**GC-TOF metabolite profiles of Taipei 309 rice with and without the Xa21 resistance gene after Xanthomonas oryzae pv. oryzae inoculation**

Taipei 309 is a japonica rice cultivar susceptible to bacterial leaf blight caused by Xanthomonas oryzae pv. oryzae strain PXO99. A transgenic line of the same cultivar carries Xa21, a pattern recognition receptor kinase that confers resistance to PXO99. Both lines were left untreated, mock-inoculated or inoculated with PXO99, and the Xa21 line was also inoculated with a PXO99 mutant lacking the sulfotransferase gene raxST, which lets the bacterium evade Xa21-mediated immunity. Small polar metabolites were measured by gas chromatography–time-of-flight mass spectrometry.

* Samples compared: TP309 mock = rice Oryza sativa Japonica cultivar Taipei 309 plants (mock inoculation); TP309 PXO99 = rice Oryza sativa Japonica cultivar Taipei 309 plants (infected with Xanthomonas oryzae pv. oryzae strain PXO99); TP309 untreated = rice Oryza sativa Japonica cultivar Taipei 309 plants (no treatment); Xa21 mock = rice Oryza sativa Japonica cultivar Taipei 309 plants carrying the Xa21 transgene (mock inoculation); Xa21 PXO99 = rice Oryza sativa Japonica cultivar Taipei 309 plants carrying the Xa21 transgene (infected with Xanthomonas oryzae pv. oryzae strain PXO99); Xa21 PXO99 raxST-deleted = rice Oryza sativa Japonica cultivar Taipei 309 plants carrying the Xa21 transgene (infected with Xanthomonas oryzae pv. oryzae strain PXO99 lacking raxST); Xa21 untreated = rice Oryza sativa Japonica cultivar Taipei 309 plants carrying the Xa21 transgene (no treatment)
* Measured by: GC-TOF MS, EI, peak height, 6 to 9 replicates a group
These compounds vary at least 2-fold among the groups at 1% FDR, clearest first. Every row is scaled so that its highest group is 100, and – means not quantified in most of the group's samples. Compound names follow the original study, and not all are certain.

| metabolite | TP309 mock | TP309 PXO99 | TP309 untreated | Xa21 mock | Xa21 PXO99 | Xa21 PXO99 raxST-deleted | Xa21 untreated |
| --- | --- | --- | --- | --- | --- | --- | --- |
| Acetophenone | 100 | 71 | 84 | 83 | <1 | <1 | 39 |
| 2-Phenylpropanol | 51 | 95 | 89 | 100 | 4 | 6 | 87 |
| 1,3-Propanediol | 19 | 15 | 60 | 100 | 77 | 70 | 57 |
| Oxalic acid | 100 | 20 | 65 | 49 | 5 | 3 | 5 |
| Ala-Ala | 87 | 49 | 88 | 100 | 74 | 4 | 49 |
| Galactose | 4 | 2 | 100 | 6 | 5 | 87 | 5 |
| Glutamine | 32 | 100 | 30 | 13 | 52 | <1 | 20 |
| Pipecolic acid | 13 | 35 | 21 | 17 | 21 | 5 | 100 |
| 5-Hydroxynorvaline | 13 | 27 | 26 | 100 | 27 | 8 | 35 |
| Lactic acid | 100 | 78 | 55 | 34 | 31 | 9 | 33 |
| Pantothenic acid | 25 | 14 | 14 | 100 | 15 | 76 | 33 |
| 2-Pyrrolidinone | 29 | 19 | 29 | 64 | 34 | 100 | 30 |
| Threonic acid | 65 | 100 | 52 | 40 | 24 | 34 | 27 |
| Phenol | 50 | 42 | 66 | 100 | 83 | 27 | 44 |
| Pyroglutamic acid | 29 | 33 | 35 | 33 | 31 | 100 | 40 |
| Capric acid | 76 | 100 | 89 | 73 | 40 | 27 | 64 |
| Aspartic acid | 100 | 85 | 82 | 70 | 55 | 36 | 59 |
| Isonicotinic acid | 59 | 38 | 57 | 56 | 65 | 100 | 46 |
| Malic acid | 57 | 100 | 71 | 57 | 40 | 27 | 57 |
| N-Acetylglutamic acid | 31 | 27 | 34 | 30 | 31 | 100 | 40 |
| Salicin | 54 | 37 | 58 | 71 | 77 | 100 | 60 |
| Fucose or Rhamnose | 85 | 43 | 90 | 84 | 100 | 81 | 57 |
| Phytol | 75 | 51 | 48 | 68 | 82 | 100 | 67 |

Acetophenone and 2-phenylpropanol are near or below detection in Xa21 plants inoculated with either bacterial strain, but remain clearly detectable in mock-inoculated and untreated Xa21 plants and in all susceptible Taipei 309 groups. Pipecolic acid, a known mediator of systemic defence in plants, is highest in untreated Xa21 plants. Variability between replicates is high for many compounds, so single-group peaks should be read cautiously.